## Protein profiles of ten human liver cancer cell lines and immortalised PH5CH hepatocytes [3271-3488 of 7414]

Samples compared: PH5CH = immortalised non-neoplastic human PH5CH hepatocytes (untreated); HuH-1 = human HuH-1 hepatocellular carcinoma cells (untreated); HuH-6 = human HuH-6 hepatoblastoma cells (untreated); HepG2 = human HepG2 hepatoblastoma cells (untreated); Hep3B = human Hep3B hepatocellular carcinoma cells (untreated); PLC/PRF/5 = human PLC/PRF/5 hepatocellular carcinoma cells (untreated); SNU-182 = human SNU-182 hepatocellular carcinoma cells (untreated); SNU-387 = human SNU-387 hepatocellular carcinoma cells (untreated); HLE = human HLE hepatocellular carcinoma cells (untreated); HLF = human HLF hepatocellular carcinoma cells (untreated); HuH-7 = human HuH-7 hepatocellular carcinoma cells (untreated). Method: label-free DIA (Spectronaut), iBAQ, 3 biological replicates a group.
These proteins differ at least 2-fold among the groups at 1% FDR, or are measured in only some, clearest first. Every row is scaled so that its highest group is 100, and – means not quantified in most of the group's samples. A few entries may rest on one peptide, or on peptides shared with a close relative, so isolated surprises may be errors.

Gene name,Accession,Protein,PH5CH,HuH-1,HuH-6,HepG2,Hep3B,PLC/PRF/5,SNU-182,SNU-387,HLE,HLF,HuH-7
HYPK,Q9NX55,Huntingtin-interacting protein K,77,43,8,17,40,8,49,32,100,32,34
FAM234A,Q9H0X4,Protein FAM234A,49,12,53,65,52,26,22,44,65,78,100
OLA1,Q9NTK5,Obg-like ATPase 1,36,69,100,70,42,92,75,75,38,34,66
SDHAF3,Q9NRP4,"Succinate dehydrogenase assembly factor 3, mitochondrial",–,65,41,100,5,88,12,–,22,47,25
AK1,P00568,Adenylate kinase isoenzyme 1,66,100,58,53,43,22,92,81,55,44,49
UBE2G1,P62253,Ubiquitin-conjugating enzyme E2 G1,100,66,23,27,82,46,28,29,51,51,81
UBXN6,Q9BZV1,UBX domain-containing protein 6,29,41,24,30,76,56,39,100,28,34,63
SS18L1,O75177,Calcium-responsive transactivator,17,36,8,43,32,–,100,17,12,–,74
FKBP1A,P62942,Peptidyl-prolyl cis-trans isomerase FKBP1A,41,28,44,41,23,20,41,92,100,71,40
SMCHD1,A6NHR9,Structural maintenance of chromosomes flexible hinge domain-containing protein 1,37,37,27,43,26,45,100,50,36,48,49
SURF6,O75683,Surfeit locus protein 6,45,68,100,74,42,40,70,12,28,25,60
SLC44A1,Q8WWI5,Choline transporter-like protein 1,30,63,51,55,29,29,8,100,5,19,36
CDK5RAP1,Q96SZ6,Mitochondrial tRNA methylthiotransferase CDK5RAP1,47,74,84,100,39,49,39,6,72,57,58
TROAP,Q12815,Tastin,100,29,95,8,81,13,–,5,58,27,53
ECPAS,Q5VYK3,Proteasome adapter and scaffold protein ECM29,45,61,77,52,35,57,45,100,40,45,42
USP54,Q70EL1,Ubiquitin carboxyl-terminal hydrolase 54,90,–,100,73,–,–,4,5,80,87,–
FADS1,O60427,Acyl-CoA (8-3)-desaturase,67,100,34,32,50,82,44,19,50,72,48
BLMH,Q13867,Bleomycin hydrolase,44,62,73,46,62,53,46,32,44,45,100
DCAF11,Q8TEB1,DDB1- and CUL4-associated factor 11,17,46,19,100,26,24,28,35,9,20,34
RUNX1,Q01196,Runt-related transcription factor 1,53,13,8,27,–,–,100,53,12,22,16
JCAD,Q9P266,Junctional cadherin 5-associated protein,100,–,41,–,5,–,22,2,42,63,20
TFE3,P19532,Transcription factor E3,31,32,37,11,12,63,28,100,87,67,63
HMOX2,P30519,Heme oxygenase 2,71,56,80,47,30,41,49,60,100,86,21
FBXO42,Q6P3S6,F-box only protein 42,43,–,34,11,–,9,35,42,100,91,8
GINS2,Q9Y248,DNA replication complex GINS protein PSF2,100,33,20,19,19,10,18,26,79,31,52
GHITM,Q9H3K2,Growth hormone-inducible transmembrane protein,54,100,63,67,37,45,53,31,19,23,31
PSMD10,O75832,26S proteasome non-ATPase regulatory subunit 10,27,28,45,42,20,83,100,41,53,42,26
HSPH1,Q92598,Heat shock protein 105 kDa,100,52,72,47,62,31,69,38,57,44,91
CSNK1E,P49674,Casein kinase I isoform epsilon,100,10,30,18,96,13,54,27,42,46,84
DNAJB12,Q9NXW2,DnaJ homolog subfamily B member 12,100,60,58,36,23,52,27,52,54,47,41
MANF,P55145,Mesencephalic astrocyte-derived neurotrophic factor,43,41,68,100,34,17,73,61,61,49,53
ZNF92,Q03936,Zinc finger protein 92,43,57,97,11,54,12,42,15,97,100,81
WDR45B,Q5MNZ6,WD repeat domain phosphoinositide-interacting protein 3,17,31,24,31,11,54,47,33,100,47,42
DNTTIP1,Q9H147,Deoxynucleotidyltransferase terminal-interacting protein 1,100,29,35,47,37,13,31,66,80,76,68
CGREF1,Q99674,Cell growth regulator with EF hand domain protein 1,–,100,–,26,5,–,–,66,–,–,–
DGKH,Q86XP1,Diacylglycerol kinase eta,55,3,–,–,13,–,33,2,40,100,–
OXSM,Q9NWU1,"3-oxoacyl-[acyl-carrier-protein] synthase, mitochondrial",17,100,37,82,53,43,69,15,23,20,33
NT5DC2,Q9H857,5'-nucleotidase domain-containing protein 2,43,41,63,82,36,31,100,13,17,11,30
CD55,P08174,Complement decay-accelerating factor,41,–,17,42,–,–,100,30,12,7,–
SARS1,P49591,"Serine--tRNA ligase, cytoplasmic",53,76,83,64,69,51,66,100,75,65,31
USP16,Q9Y5T5,Ubiquitin carboxyl-terminal hydrolase 16,54,26,46,28,44,100,23,10,81,76,30
OGFOD1,Q8N543,Prolyl 3-hydroxylase OGFOD1,55,88,69,82,34,46,29,39,100,79,59
PUS7L,Q9H0K6,Pseudouridylate synthase PUS7L,25,46,100,47,35,39,25,12,44,29,53
APPL2,Q8NEU8,DCC-interacting protein 13-beta,43,38,29,27,23,65,100,83,59,59,39
EPN1,Q9Y6I3,Epsin-1,38,31,–,24,48,33,47,100,84,76,43
DHX15,O43143,ATP-dependent RNA helicase DHX15,66,57,58,58,94,55,76,31,62,71,100
CPAP,Q9HC77,Centrosomal P4.1-associated protein,55,100,51,25,31,2,30,34,95,47,50
HSD3B7,Q9H2F3,3 beta-hydroxysteroid dehydrogenase type 7,–,24,–,100,24,43,11,16,3,–,27
CHRAC1,Q9NRG0,Chromatin accessibility complex protein 1,100,27,19,17,33,11,37,42,44,26,25
IRS1,P35568,Insulin receptor substrate 1,37,39,–,44,53,17,100,90,39,57,31
STRAP,Q9Y3F4,Serine-threonine kinase receptor-associated protein,75,40,94,52,74,100,64,67,99,99,74
ATP5F1C,P36542,"ATP synthase F(1) complex subunit gamma, mitochondrial",32,75,49,82,48,100,53,38,46,44,61
SAMD4A,Q9UPU9,Protein Smaug homolog 1,62,41,43,12,22,27,100,53,49,43,34
RHBDD2,Q6NTF9,Rhomboid domain-containing protein 2,49,64,53,42,42,44,61,100,10,16,44
SLC25A44,Q96H78,Solute carrier family 25 member 44,23,59,–,33,33,100,8,–,–,13,60
OTUD6B,Q8N6M0,Deubiquitinase OTUD6B,63,76,47,24,47,57,100,20,32,38,20
NATD1,Q8N6N6,Protein NATD1,20,–,3,–,10,5,100,–,–,6,–
QARS1,P47897,Glutamine--tRNA ligase,43,92,57,79,52,100,73,38,58,58,74
NR2C2AP,Q86WQ0,Nuclear receptor 2C2-associated protein,61,40,27,21,29,100,27,49,45,34,54
CAMK1,Q14012,Calcium/calmodulin-dependent protein kinase type 1,29,79,59,59,38,26,16,100,–,–,65
MRFAP1,Q9Y605,MORF4 family-associated protein 1,99,31,56,36,50,17,34,35,60,59,100
ICE2,Q659A1,Little elongation complex subunit 2,100,5,9,6,5,6,9,6,9,9,5
RABGEF1,Q9UJ41,Rab5 GDP/GTP exchange factor,100,31,50,54,87,64,40,99,57,59,45
PROM1,O43490,Prominin-1,–,–,34,21,83,15,19,4,–,–,100
KIF5C,O60282,Kinesin heavy chain isoform 5C,–,–,11,11,–,92,53,–,–,–,100
ACSS2,Q9NR19,"Acetyl-coenzyme A synthetase, cytoplasmic",25,47,71,60,34,74,54,100,17,35,94
IQSEC1,Q6DN90,IQ motif and SEC7 domain-containing protein 1,39,23,30,49,40,26,58,100,24,11,57
KIAA0319L,Q8IZA0,Dyslexia-associated protein KIAA0319-like protein,21,34,100,80,59,52,41,28,20,33,74
SDAD1,Q9NVU7,Protein SDA1 homolog,62,77,72,100,49,73,74,25,71,67,45
TENM2,Q9NT68,Teneurin-2,5,4,3,2,–,1,100,–,17,9,<1
ADAM15,Q13444,Disintegrin and metalloproteinase domain-containing protein 15,34,40,12,6,–,10,4,100,34,8,1
NLE1,Q9NVX2,Notchless protein homolog 1,58,100,59,57,38,39,36,38,80,73,32
ATAD3A,Q9NVI7,ATPase family AAA domain-containing protein 3A,34,32,100,46,34,49,39,53,39,34,49
HNRNPLL,Q8WVV9,Heterogeneous nuclear ribonucleoprotein L-like,50,29,57,100,63,51,93,50,51,54,55
WDR70,Q9NW82,WD repeat-containing protein 70,60,59,55,54,56,31,100,67,37,40,79
SLC20A2,Q08357,Sodium-dependent phosphate transporter 2,16,28,10,3,14,67,10,13,11,6,100
HDHD5,Q9BXW7,Haloacid dehalogenase-like hydrolase domain-containing 5,52,92,100,–,42,81,56,40,50,70,90
TRUB2,O95900,"Pseudouridylate synthase TRUB2, mitochondrial",56,59,56,100,45,80,13,11,35,26,21
NAGLU,P54802,Alpha-N-acetylglucosaminidase,18,15,66,88,81,100,34,27,12,32,52
POR,P16435,NADPH--cytochrome P450 reductase,32,56,28,100,39,48,36,59,22,22,44
YBX2,Q9Y2T7,Y-box-binding protein 2,–,3,100,–,–,6,23,–,–,–,–
NSMCE4A,Q9NXX6,Non-structural maintenance of chromosomes element 4 homolog A,59,50,62,100,46,37,24,41,61,69,27
ABCC4,O15439,ATP-binding cassette sub-family C member 4,30,13,16,17,12,62,22,100,23,63,17
ADAP1,O75689,Arf-GAP with dual PH domain-containing protein 1,–,–,66,100,55,–,–,–,6,–,–
UBE2J2,Q8N2K1,Ubiquitin-conjugating enzyme E2 J2,16,–,100,12,6,24,6,7,45,32,14
TMEM33,P57088,Transmembrane protein 33,41,52,38,36,100,33,53,34,36,52,23
DENR,O43583,Density-regulated protein,58,21,52,48,50,66,100,71,59,69,37
PPP2R5D,Q14738,Serine/threonine-protein phosphatase 2A 56 kDa regulatory subunit delta isoform,49,29,35,55,48,47,52,100,71,70,26
RNASEH2B,Q5TBB1,Ribonuclease H2 subunit B,61,48,74,42,20,66,63,79,100,67,65
SMG9,Q9H0W8,Nonsense-mediated mRNA decay factor SMG9,55,37,30,30,47,46,43,48,100,91,44
ACTN1,P12814,Alpha-actinin-1,60,24,33,70,61,31,100,96,45,65,48
LTN1,O94822,E3 ubiquitin-protein ligase listerin,49,50,36,39,56,100,55,22,47,50,33
SHMT2,P34897,"Serine hydroxymethyltransferase, mitochondrial",54,100,75,93,73,59,64,41,34,31,77
GNB2,P62879,Guanine nucleotide-binding protein G(I)/G(S)/G(T) subunit beta-2,44,36,29,30,32,31,49,100,47,49,34
LGSN,Q5TDP6,Lengsin,24,87,23,41,21,85,–,100,10,26,30
SDHAF1,A6NFY7,"Succinate dehydrogenase assembly factor 1, mitochondrial",9,74,31,76,40,50,100,7,7,8,13
NDUFA3,O95167,NADH dehydrogenase [ubiquinone] 1 alpha subcomplex subunit 3,17,56,32,100,38,75,38,26,33,45,43
VAMP4,O75379,Vesicle-associated membrane protein 4,64,8,11,3,32,28,18,100,14,10,–
MBD4,O95243,Methyl-CpG-binding domain protein 4,58,55,100,22,80,27,17,32,15,22,85
TMOD3,Q9NYL9,Tropomodulin-3,66,41,34,25,58,26,56,100,39,32,38
ATRX,P46100,Transcriptional regulator ATRX,67,40,31,29,28,32,100,42,35,44,31
CCNT2,O60583,Cyclin-T2,35,37,29,95,86,18,30,9,16,7,100
CHMP3,Q9Y3E7,Charged multivesicular body protein 3,54,40,25,43,100,44,28,79,38,53,34
NUDT5,Q9UKK9,ADP-sugar pyrophosphatase,45,100,57,50,54,74,30,62,32,34,43
RCE1,Q9Y256,CAAX prenyl protease 2,29,37,49,31,61,28,46,100,29,8,75
KLF16,Q9BXK1,Krueppel-like factor 16,100,56,50,39,48,28,12,77,9,11,39
FLCN,Q8NFG4,Folliculin,40,52,42,23,62,31,100,24,81,81,29
ELAVL2,Q12926,ELAV-like protein 2,14,6,8,10,9,10,100,9,10,13,25
C12orf57,Q99622,Protein C10,70,4,–,6,22,43,25,100,51,17,11
DOP1B,Q9Y3R5,Protein DOP1B,15,12,45,9,83,100,7,34,6,11,15
SLC7A11,Q9UPY5,Cystine/glutamate transporter,–,100,4,24,–,6,–,–,–,–,10
PDS5A,Q29RF7,Sister chromatid cohesion protein PDS5 homolog A,73,61,39,49,100,45,42,36,80,87,43
DMWD,Q09019,Dystrophia myotonica WD repeat-containing protein,27,29,12,13,28,27,88,33,62,51,100
UTP3,Q9NQZ2,Something about silencing protein 10,36,66,46,100,69,58,52,22,47,58,39
SERPINA5,P05154,Plasma serine protease inhibitor,–,–,20,92,69,–,–,–,–,–,100
AARS1,P49588,"Alanine--tRNA ligase, cytoplasmic",41,53,44,75,50,69,30,42,76,93,100
INPP4A,Q96PE3,Inositol polyphosphate-4-phosphatase type I A,57,31,17,19,22,32,100,98,18,17,41
CEP72,Q9P209,Centrosomal protein of 72 kDa,6,100,15,–,–,35,–,–,5,–,4
BCL2L12,Q9HB09,Bcl-2-like protein 12,100,7,30,7,21,8,96,8,23,19,46
MROH1,Q8NDA8,Maestro heat-like repeat-containing protein family member 1,32,12,100,30,30,6,38,22,11,5,17
AMZ2,Q86W34,Archaemetzincin-2,33,–,–,67,9,50,70,85,83,100,20
BAD,Q92934,Bcl2-associated agonist of cell death,100,22,36,21,39,60,66,77,65,66,21
PWWP2A,Q96N64,PWWP domain-containing protein 2A,100,49,35,52,47,16,50,7,77,41,35
ADGRG1,Q9Y653,Adhesion G-protein coupled receptor G1,–,–,23,25,7,–,3,100,32,15,–
ORM1,P02763,Alpha-1-acid glycoprotein 1,–,28,27,100,10,11,4,–,5,8,9
ELAVL1,Q15717,ELAV-like protein 1,100,47,66,72,91,29,81,76,56,55,70
SLC25A5,P05141,ADP/ATP translocase 2,48,59,50,51,31,73,100,59,41,42,49
PAK1IP1,Q9NWT1,p21-activated protein kinase-interacting protein 1,44,86,42,75,56,100,42,35,78,75,25
GID4,Q8IVV7,Glucose-induced degradation protein 4 homolog,–,15,34,16,7,20,100,–,20,54,9
H3C15,Q71DI3,Histone H3.2,74,52,46,58,53,37,33,100,50,49,57
P3H4,Q92791,Endoplasmic reticulum protein SC65,23,–,81,28,15,7,100,14,8,33,22
LMAN2,Q12907,Vesicular integral-membrane protein VIP36,34,56,100,90,44,98,89,95,47,42,70
SLC35A2,P78381,UDP-galactose translocator,46,38,37,28,23,100,41,91,31,23,80
MTPN,P58546,Myotrophin,55,11,13,11,56,13,39,100,39,12,30
GNL2,Q13823,Nucleolar GTP-binding protein 2,52,53,100,58,36,45,48,29,74,67,38
WDR46,O15213,WD repeat-containing protein 46,43,64,58,100,35,74,38,20,60,67,37
ZNF770,Q6IQ21,Zinc finger protein 770,74,99,100,96,78,33,44,–,22,12,53
COX20,Q5RI15,"Cytochrome c oxidase assembly protein COX20, mitochondrial",37,67,82,62,39,100,31,38,89,87,50
ZNF724,A8MTY0,Zinc finger protein 724,31,94,52,15,4,26,–,–,–,6,100
PPIF,P30405,"Peptidyl-prolyl cis-trans isomerase F, mitochondrial",40,63,61,100,28,16,41,27,9,11,11
APEH,P13798,Acylamino-acid-releasing enzyme,33,100,83,98,77,98,75,64,61,59,60
MED18,Q9BUE0,Mediator of RNA polymerase II transcription subunit 18,34,44,100,65,62,55,44,18,86,87,33
HAUS8,Q9BT25,HAUS augmin-like complex subunit 8,100,32,75,34,67,24,74,51,71,59,86
ANKMY2,Q8IV38,Ankyrin repeat and MYND domain-containing protein 2,100,39,58,41,90,26,56,69,85,79,43
PFDN1,O60925,Prefoldin subunit 1,53,22,19,19,46,10,57,95,100,50,42
RFK,Q969G6,Riboflavin kinase,31,56,96,29,28,100,71,36,38,31,39
PAFAH2,Q99487,"Platelet-activating factor acetylhydrolase 2, cytoplasmic",19,18,100,74,68,60,57,41,70,72,43
PPP2R5A,Q15172,Serine/threonine-protein phosphatase 2A 56 kDa regulatory subunit alpha isoform,18,42,26,30,66,100,38,51,36,71,16
CYP1A1,P04798,Cytochrome P450 1A1,–,–,–,100,89,–,–,–,–,–,9
SYNJ2,O15056,Synaptojanin-2,14,33,60,61,67,34,57,100,23,55,30
GPX2,P18283,Glutathione peroxidase 2,–,72,32,100,–,21,–,–,–,–,–
CYRIA,Q9H0Q0,CYFIP-related Rac1 interactor A,68,32,41,31,49,26,100,27,24,24,39
NMES1,Q9C002,Normal mucosa of esophagus-specific gene 1 protein,6,–,–,–,4,12,–,3,100,33,–
DYNC1H1,Q14204,Cytoplasmic dynein 1 heavy chain 1,63,74,38,66,61,84,77,100,55,55,79
MPC1,Q9Y5U8,Mitochondrial pyruvate carrier 1,–,52,–,38,100,41,21,30,–,7,66
IFIT2,P09913,Interferon-induced protein with tetratricopeptide repeats 2,5,3,5,–,–,–,–,100,–,14,–
SLC25A46,Q96AG3,Mitochondrial outer membrane protein SLC25A46,5,26,27,47,6,32,100,51,24,–,7
PDPK1,O15530,3-phosphoinositide-dependent protein kinase 1,52,32,16,100,29,24,61,53,28,57,26
SLC35F2,Q8IXU6,Solute carrier family 35 member F2,43,–,38,8,–,7,22,12,100,81,–
DHTKD1,Q96HY7,2-oxoadipate dehydrogenase complex component E1,43,65,67,30,18,100,41,24,21,16,29
TIMMDC1,Q9NPL8,"Complex I assembly factor TIMMDC1, mitochondrial",36,30,28,39,77,100,32,25,38,29,46
KDM4A,O75164,Lysine-specific demethylase 4A,49,80,61,53,100,33,65,16,45,37,78
TRMT6,Q9UJA5,tRNA (adenine(58)-N(1))-methyltransferase non-catalytic subunit TRM6,57,58,100,62,34,38,41,26,71,64,61
STK11,Q15831,Serine/threonine-protein kinase STK11,28,71,11,49,100,8,56,89,85,36,94
OS9,Q13438,Protein OS-9,25,25,36,100,74,78,33,27,25,31,61
ZNF503,Q96F45,Zinc finger protein 503,6,–,100,65,11,–,31,–,–,–,–
CHPF,Q8IZ52,Chondroitin sulfate synthase 2,28,–,50,80,27,46,70,100,–,11,36
CASTOR2,A6NHX0,Cytosolic arginine sensor for mTORC1 subunit 2,45,39,76,40,95,100,78,39,17,30,71
MGST3,O14880,"Glutathione S-transferase 3, mitochondrial",9,75,60,33,30,100,24,23,7,33,19
MAZ,P56270,Myc-associated zinc finger protein,54,54,–,68,100,25,64,31,75,91,33
POGLUT1,Q8NBL1,Protein O-glucosyltransferase 1,58,26,77,64,100,86,60,60,45,43,60
WAC,Q9BTA9,WW domain-containing adapter protein with coiled-coil,100,57,45,40,46,44,19,48,51,63,40
UTP18,Q9Y5J1,U3 small nucleolar RNA-associated protein 18 homolog,73,78,54,100,44,76,36,12,73,65,74
PEX1,O43933,Peroxisomal ATPase PEX1,20,11,25,10,36,100,35,20,15,17,21
ACTR1A,P61163,Alpha-centractin,62,48,42,32,44,55,57,100,95,80,45
PHAF1,Q9BSU1,Phagosome assembly factor 1,40,44,18,100,30,38,64,62,12,21,16
NOL3,O60936,Nucleolar protein 3,36,54,3,–,6,3,4,100,12,9,9
LCMT2,O60294,tRNA wybutosine-synthesizing protein 4,82,38,36,32,100,70,72,10,74,70,40
GUK1,Q16774,Guanylate kinase,27,27,24,26,16,33,100,42,14,22,26
GYG1,P46976,Glycogenin-1,59,46,37,33,44,58,56,67,31,17,100
BMS1,Q14692,Ribosome biogenesis protein BMS1 homolog,54,55,74,100,34,53,57,24,62,78,35
PTPRF,P10586,Receptor-type tyrosine-protein phosphatase F,37,55,35,77,70,43,55,30,25,25,100
DTX3L,Q8TDB6,E3 ubiquitin-protein ligase DTX3L,92,81,81,27,26,26,13,100,56,47,53
KIF3A,Q9Y496,Kinesin-like protein KIF3A,80,48,27,30,24,51,100,67,99,99,33
PYM1,Q9BRP8,Partner of Y14 and mago,38,56,71,44,100,51,23,44,37,32,66
GRN,P28799,Progranulin,35,32,23,43,42,100,35,35,37,38,33
YWHAZ,P63104,14-3-3 protein zeta/delta,90,33,31,19,48,34,78,100,56,37,45
FAM114A1,Q8IWE2,Protein NOXP20,36,20,34,28,25,28,42,100,69,53,44
NDUFS4,O43181,"NADH dehydrogenase [ubiquinone] iron-sulfur protein 4, mitochondrial",28,45,37,100,24,44,31,57,26,25,37
HACL1,Q9UJ83,2-hydroxyacyl-CoA lyase 1,46,24,47,48,100,56,79,92,88,53,69
CETN2,P41208,Centrin-2,91,41,57,38,69,15,60,100,88,72,82
ZFYVE19,Q96K21,Abscission/NoCut checkpoint regulator,74,62,19,33,48,41,30,100,45,55,16
CZIB,Q9NWV4,CXXC motif containing zinc binding protein,50,23,49,46,49,44,83,100,68,63,40
NDFIP2,Q9NV92,NEDD4 family-interacting protein 2,36,17,31,26,21,98,27,47,27,19,100
EEIG2,Q5T8I3,EEIG family member 2,–,–,–,–,–,100,–,16,7,13,–
OGT,O15294,UDP-N-acetylglucosamine--peptide N-acetylglucosaminyltransferase 110 kDa subunit,67,89,44,25,59,51,55,45,100,69,53
CMC4,P56277,Cx9C motif-containing protein 4,7,90,25,58,26,100,28,42,24,49,37
NOL6,Q9H6R4,Nucleolar protein 6,44,100,92,84,46,84,69,30,67,69,48
INPP4B,O15327,Inositol polyphosphate 4-phosphatase type II,5,–,–,–,–,–,27,9,100,82,–
REPS1,Q96D71,RalBP1-associated Eps domain-containing protein 1,26,50,59,35,35,56,100,81,65,83,48
NHEJ1,Q9H9Q4,Non-homologous end-joining factor 1,22,100,42,77,7,29,20,30,35,61,16
SLC5A3,P53794,Sodium/myo-inositol cotransporter,56,–,4,8,7,18,–,–,35,100,26
ALG3,Q92685,"Dol-P-Man:Man(5)GlcNAc(2)-PP-Dol alpha-1,3-mannosyltransferase",27,52,30,26,22,100,17,40,11,16,29
TBC1D22A,Q8WUA7,TBC1 domain family member 22A,50,57,62,65,100,70,27,72,30,32,44
AHCY,P23526,Adenosylhomocysteinase,34,100,67,78,51,88,51,36,48,61,77
PDZD11,Q5EBL8,PDZ domain-containing protein 11,40,67,81,41,72,100,19,39,65,50,47
KAT8,Q9H7Z6,Histone acetyltransferase KAT8,28,36,32,68,41,30,100,12,33,39,20
SPPL2C,Q8IUH8,Signal peptide peptidase-like 2C,45,23,33,20,48,22,66,100,40,32,43
SORT1,Q99523,Sortilin,36,9,30,100,61,37,63,12,12,31,25
H2AC21,Q8IUE6,Histone H2A type 2-B,37,100,39,40,45,34,54,31,27,32,18
DHX37,Q8IY37,Probable ATP-dependent RNA helicase DHX37,79,46,100,94,76,90,83,23,79,97,77
SH3GL1,Q99961,Endophilin-A2,41,41,40,34,81,31,26,100,53,48,75
DCP1A,Q9NPI6,mRNA-decapping enzyme 1A,50,90,100,88,66,66,71,26,48,24,96
MAP1S,Q66K74,Microtubule-associated protein 1S,75,25,41,44,45,47,100,68,55,51,46
SGK2,Q9HBY8,Serine/threonine-protein kinase Sgk2,–,100,–,16,98,20,–,–,45,5,–
SAPCD2,Q86UD0,Suppressor APC domain-containing protein 2,5,17,59,29,26,–,12,12,4,11,100
PHPT1,Q9NRX4,14 kDa phosphohistidine phosphatase,17,50,83,46,27,36,34,17,21,24,100
MTHFS,P49914,5-formyltetrahydrofolate cyclo-ligase,39,69,50,61,100,72,26,24,36,35,37